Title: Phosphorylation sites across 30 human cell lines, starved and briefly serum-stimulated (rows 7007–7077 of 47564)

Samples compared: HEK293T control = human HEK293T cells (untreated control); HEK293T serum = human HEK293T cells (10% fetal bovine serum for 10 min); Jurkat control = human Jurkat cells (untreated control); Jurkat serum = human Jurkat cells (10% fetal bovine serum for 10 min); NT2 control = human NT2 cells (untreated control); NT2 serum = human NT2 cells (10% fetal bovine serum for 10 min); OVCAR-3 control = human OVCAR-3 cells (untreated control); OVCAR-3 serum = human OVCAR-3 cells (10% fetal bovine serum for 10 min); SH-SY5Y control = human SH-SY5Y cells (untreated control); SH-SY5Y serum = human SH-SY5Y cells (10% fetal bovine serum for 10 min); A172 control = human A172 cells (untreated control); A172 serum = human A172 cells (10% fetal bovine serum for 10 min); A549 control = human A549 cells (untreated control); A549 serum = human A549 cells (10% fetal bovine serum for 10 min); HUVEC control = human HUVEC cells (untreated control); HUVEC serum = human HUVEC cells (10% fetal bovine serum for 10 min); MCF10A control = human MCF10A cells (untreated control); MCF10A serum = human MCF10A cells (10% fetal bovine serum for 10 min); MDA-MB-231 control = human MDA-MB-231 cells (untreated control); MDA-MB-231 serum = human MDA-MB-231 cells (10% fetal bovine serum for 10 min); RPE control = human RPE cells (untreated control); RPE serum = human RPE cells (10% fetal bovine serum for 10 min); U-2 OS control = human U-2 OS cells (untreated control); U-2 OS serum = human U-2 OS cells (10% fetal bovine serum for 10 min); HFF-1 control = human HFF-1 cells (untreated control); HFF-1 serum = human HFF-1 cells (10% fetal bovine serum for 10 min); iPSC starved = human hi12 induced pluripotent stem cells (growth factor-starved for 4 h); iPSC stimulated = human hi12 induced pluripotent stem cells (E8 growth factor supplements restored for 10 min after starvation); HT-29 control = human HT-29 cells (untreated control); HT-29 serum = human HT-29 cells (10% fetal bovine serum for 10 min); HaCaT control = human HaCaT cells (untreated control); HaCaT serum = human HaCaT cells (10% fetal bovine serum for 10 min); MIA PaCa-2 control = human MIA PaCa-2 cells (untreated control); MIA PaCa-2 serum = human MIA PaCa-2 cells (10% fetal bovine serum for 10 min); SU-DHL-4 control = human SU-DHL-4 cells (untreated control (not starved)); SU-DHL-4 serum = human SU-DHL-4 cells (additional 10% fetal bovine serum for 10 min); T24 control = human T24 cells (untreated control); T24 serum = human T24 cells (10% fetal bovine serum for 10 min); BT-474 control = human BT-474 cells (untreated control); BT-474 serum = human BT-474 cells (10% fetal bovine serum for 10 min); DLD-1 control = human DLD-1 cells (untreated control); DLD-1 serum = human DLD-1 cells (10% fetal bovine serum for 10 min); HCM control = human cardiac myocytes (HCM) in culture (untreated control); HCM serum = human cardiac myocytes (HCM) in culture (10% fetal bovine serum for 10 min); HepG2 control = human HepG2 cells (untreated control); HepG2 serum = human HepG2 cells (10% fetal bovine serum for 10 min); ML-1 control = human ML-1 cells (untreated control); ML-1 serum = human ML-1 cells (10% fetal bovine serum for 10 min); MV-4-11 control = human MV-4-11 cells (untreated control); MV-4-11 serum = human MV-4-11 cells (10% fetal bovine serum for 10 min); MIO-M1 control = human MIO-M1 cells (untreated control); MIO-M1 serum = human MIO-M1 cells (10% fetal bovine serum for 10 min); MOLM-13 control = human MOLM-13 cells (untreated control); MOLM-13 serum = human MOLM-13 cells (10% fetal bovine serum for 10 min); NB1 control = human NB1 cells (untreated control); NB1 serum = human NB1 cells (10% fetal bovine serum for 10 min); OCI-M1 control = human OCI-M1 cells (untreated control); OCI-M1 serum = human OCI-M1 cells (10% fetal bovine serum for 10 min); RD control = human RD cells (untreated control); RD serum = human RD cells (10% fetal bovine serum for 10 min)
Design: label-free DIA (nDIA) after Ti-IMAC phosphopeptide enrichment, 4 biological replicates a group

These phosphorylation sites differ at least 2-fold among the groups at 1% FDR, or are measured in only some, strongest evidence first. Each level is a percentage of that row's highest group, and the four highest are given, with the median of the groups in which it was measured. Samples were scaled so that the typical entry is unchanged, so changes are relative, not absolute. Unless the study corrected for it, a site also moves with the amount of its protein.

MKI67 T1355 [P46013]	HaCaT serum (100), HaCaT control (90), NB1 control (61), DLD-1 serum (61), median of 54 (24)
CHAF1B T419 [Q13112]	iPSC starved (100), HEK293T control (97), iPSC stimulated (85), OVCAR-3 control (76), median of 36 (35)
ORC3 S23 [Q9UBD5]	MOLM-13 serum (100), MOLM-13 control (87), OCI-M1 control (27), OCI-M1 serum (26), median of 38 (5)
PEBP1 S60 [P30086]	HepG2 serum (100), HepG2 control (98), BT-474 control (89), BT-474 serum (80), median of 30 (9)
DDHD1 S727 [Q8NEL9]	HFF-1 control (100), OVCAR-3 control (71), HFF-1 serum (64), A549 serum (62), median of 48 (38)
PHLDB2 T916 [Q86SQ0]	A172 control (100), A172 serum (93), RD control (77), RD serum (67), median of 46 (13)
ERRFI1 Y458 [Q9UJM3]	ML-1 serum (100), HUVEC serum (51), NB1 serum (34), RPE serum (28), median of 20 (2)
OPHN1 T753 [O60890]	OVCAR-3 control (100), OVCAR-3 serum (66), T24 control (15), HaCaT control (10), median of 48 (2)
USP43 S1065 [Q70EL4]	MCF10A control (100), OVCAR-3 control (78), A549 control (74), MCF10A serum (68), median of 38 (12)
MPZL1 Y263 [O95297]	RPE control (100), RPE serum (90), MCF10A serum (88), MCF10A control (81), median of 56 (28)
TACC3 S177 [Q9Y6A5]	Jurkat serum (100), Jurkat control (93), iPSC starved (93), iPSC stimulated (91), median of 56 (9)
WWC3 S566 [Q9ULE0]	SU-DHL-4 control (100), RPE serum (51), SU-DHL-4 serum (48), ML-1 serum (31), median of 46 (8)
SUPT20H S524 [Q8NEM7]	SH-SY5Y control (100), SH-SY5Y serum (74), HT-29 control (71), HT-29 serum (65), median of 58 (15)
ASPSCR1 S502 [Q9BZE9]	HepG2 serum (100), HepG2 control (89), NB1 control (52), NB1 serum (50), median of 48 (19)
MED1 S664 [Q15648]	BT-474 serum (100), BT-474 control (93), SU-DHL-4 serum (75), SU-DHL-4 control (62), median of 60 (27)
SUPT6H T1539 [Q7KZ85]	RD control (100), BT-474 control (76), iPSC starved (73), SH-SY5Y control (72), median of 44 (34)
CAV1 S9 [Q03135]	HFF-1 serum (100), HUVEC serum (91), HFF-1 control (91), HUVEC control (79), median of 34 (18)
KIF23 S911 [Q02241]	OVCAR-3 serum (100), A549 serum (90), A549 control (87), U-2 OS serum (82), median of 46 (32)
TACC3 S250 [Q9Y6A5]	Jurkat control (100), Jurkat serum (91), OVCAR-3 control (44), OVCAR-3 serum (43), median of 58 (16)
RIC1 S1017 [Q4ADV7]	HFF-1 serum (100), HCM serum (61), HUVEC serum (59), MCF10A serum (41), median of 60 (10)
NEK3 S319 [P51956]	MIA PaCa-2 serum (100), HepG2 serum (80), HepG2 control (73), MDA-MB-231 serum (70), median of 32 (19)
SRCIN1 S179 [Q9C0H9]	BT-474 control (100), BT-474 serum (92), HepG2 control (4), HepG2 serum (4), median of 10 (<1)
SMCR8 S489 [Q8TEV9]	SU-DHL-4 control (100), SU-DHL-4 serum (98), HEK293T control (89), MV-4-11 serum (79), median of 58 (20)
WIZ S1480 [O95785]	BT-474 serum (100), BT-474 control (60), NB1 control (35), OCI-M1 control (33), median of 56 (7)
GNAI1 S206 [P63096]	HCM serum (100), HCM control (89), Jurkat serum (72), MOLM-13 serum (71), median of 48 (24)
NAB2 T434 [Q15742]	NB1 control (100), NB1 serum (85), ML-1 control (66), ML-1 serum (56), median of 60 (9)
FIP1L1 S112 [Q6UN15]	HCM serum (100), HCM control (36), HFF-1 serum (33), MIO-M1 serum (22), median of 44 (6)
CYRIB S188 [Q9NUQ9]	HUVEC control (100), HUVEC serum (99), ML-1 serum (65), ML-1 control (64), median of 18 (8)
EZR S539 [P15311]	HaCaT serum (100), RPE serum (74), OVCAR-3 serum (63), OVCAR-3 control (53), median of 42 (10)
LSM11 S154 [P83369]	HepG2 serum (100), HEK293T serum (81), NB1 control (81), HEK293T control (72), median of 38 (16)
C2CD2L S374 [O14523]	Jurkat control (100), Jurkat serum (96), NB1 serum (86), NB1 control (83), median of 56 (27)
MKNK1 T385 [Q9BUB5]	HCM serum (100), HaCaT serum (68), DLD-1 serum (63), HFF-1 serum (52), median of 44 (3)
NHSL1 S198 [Q5SYE7]	MCF10A serum (100), MCF10A control (86), DLD-1 control (47), iPSC stimulated (44), median of 46 (21)
GBF1 T1338 [Q92538]	MIA PaCa-2 serum (100), RPE serum (73), MIA PaCa-2 control (53), A172 serum (49), median of 60 (18)
POMT2 S41 [Q9UKY4]	HUVEC control (100), SH-SY5Y control (96), OVCAR-3 serum (94), OVCAR-3 control (91), median of 54 (24)
MARK2 S535 [Q7KZI7]	HT-29 control (100), SH-SY5Y serum (100), BT-474 control (97), HaCaT serum (97), median of 60 (24)
CDCA3 S209 [Q99618]	OCI-M1 control (100), OCI-M1 serum (92), Jurkat control (70), MDA-MB-231 control (69), median of 54 (21)
ABI1 T215 [Q8IZP0]	HCM control (100), ML-1 serum (73), ML-1 control (71), BT-474 serum (47), median of 18 (17)
SP2 S235 [Q02086]	SU-DHL-4 control (100), HEK293T control (90), SU-DHL-4 serum (86), Jurkat control (78), median of 60 (38)
GTF2F1 S442 [P35269]	HaCaT serum (100), HaCaT control (99), SU-DHL-4 control (54), SU-DHL-4 serum (46), median of 58 (7)
FAM83G S127 [A6ND36]	MDA-MB-231 serum (100), MDA-MB-231 control (74), MCF10A serum (41), iPSC stimulated (35), median of 50 (10)
DOCK7 S946 [Q96N67]	SH-SY5Y control (100), NT2 control (80), HFF-1 control (70), NT2 serum (66), median of 50 (8)
CLK1 S140 [P49759]	OCI-M1 serum (100), U-2 OS serum (86), OCI-M1 control (83), U-2 OS control (51), median of 56 (9)
DSG2 Y1013 [Q14126]	MCF10A serum (100), BT-474 control (30), BT-474 serum (21), MCF10A control (17), median of 30 (6)
PPFIA3 S645 [O75145]	NB1 control (100), RD control (60), NB1 serum (57), RD serum (55), median of 46 (4)
ARHGEF17 T809 [Q96PE2]	BT-474 control (100), BT-474 serum (89), HCM control (32), MIO-M1 control (28), median of 34 (8)
ZXDC S34 [Q2QGD7]	BT-474 control (100), BT-474 serum (92), NT2 control (82), NB1 control (71), median of 48 (11)
RIPK1 S416 [Q13546]	MDA-MB-231 serum (100), HFF-1 control (94), MIA PaCa-2 serum (90), HCM control (84), median of 60 (15)
PRICKLE2 S571 [Q7Z3G6]	HFF-1 control (100), HFF-1 serum (83), MIO-M1 control (77), HCM control (69), median of 40 (12)
GMIP S923 [Q9P107]	OCI-M1 serum (100), OCI-M1 control (79), MV-4-11 control (53), MV-4-11 serum (49), median of 44 (9)
ABCC5 S505 [O15440]	HaCaT control (100), HaCaT serum (87), BT-474 serum (81), NT2 serum (81), median of 54 (26)
PRAG1 S463 [Q86YV5]	ML-1 control (100), ML-1 serum (84), A549 control (75), HepG2 serum (66), median of 36 (12)
CAMK2D T311 [Q13557]	HCM serum (100), HCM control (87), HFF-1 control (36), HFF-1 serum (33), median of 24 (4)
TTC28 S2104 [Q96AY4]	SH-SY5Y control (100), SH-SY5Y serum (65), T24 serum (56), MIA PaCa-2 control (55), median of 38 (15)
PIK3C2B S13 [O00750]	HT-29 control (100), BT-474 control (65), HT-29 serum (56), BT-474 serum (54), median of 48 (7)
SLC30A1 S468 [Q9Y6M5]	ML-1 control (100), iPSC starved (54), HepG2 serum (52), MIA PaCa-2 serum (51), median of 56 (14)
ATP1A3 S207 [P13637]	HepG2 control (100), HepG2 serum (100), MCF10A control (31), MCF10A serum (26), median of 36 (8)
LMNA S390 [P02545]	A172 serum (100), A172 control (85), NT2 control (55), MV-4-11 serum (48), median of 60 (6)
RELL1 S161 [Q8IUW5]	U-2 OS serum (100), A549 serum (80), HUVEC serum (72), T24 serum (61), median of 46 (12)
HEATR5A T1528 [Q86XA9]	HepG2 serum (100), HepG2 control (69), ML-1 serum (34), HCM serum (34), median of 60 (9)
ACAP3 S383 [Q96P50]	MIO-M1 control (100), MIO-M1 serum (87), HaCaT control (66), HaCaT serum (56), median of 52 (8)
CCDC186 S740 [Q7Z3E2]	DLD-1 control (100), DLD-1 serum (95), HEK293T serum (82), OVCAR-3 control (81), median of 50 (40)
PCNP S147 [Q8WW12]	T24 control (100), HT-29 control (86), HT-29 serum (86), T24 serum (79), median of 48 (21)
PARP1 S782 [P09874]	SU-DHL-4 serum (100), SU-DHL-4 control (86), NT2 serum (50), HEK293T control (49), median of 54 (16)
AHNAK S2118 [Q09666]	MIO-M1 serum (100), HFF-1 serum (94), HFF-1 control (85), HCM serum (77), median of 54 (16)
SPTBN1 S825 [Q01082]	HUVEC control (100), DLD-1 control (92), U-2 OS control (80), HepG2 control (79), median of 36 (26)
DENND4B S1092 [O75064]	NB1 control (100), NB1 serum (84), MIO-M1 control (28), RD control (26), median of 60 (11)
RB1CC1 S1484 [Q8TDY2]	ML-1 control (100), RPE control (88), ML-1 serum (79), HUVEC control (69), median of 56 (18)
LMNA S392 [P02545]	A172 serum (100), A172 control (85), NT2 control (55), MV-4-11 serum (48), median of 60 (7)
MAP3K3 S337 [Q99759]	HCM serum (100), ML-1 serum (69), MV-4-11 serum (69), MIO-M1 serum (65), median of 60 (13)
TCF12 S79 [Q99081]	OCI-M1 serum (100), OCI-M1 control (96), NB1 control (72), NB1 serum (71), median of 60 (8)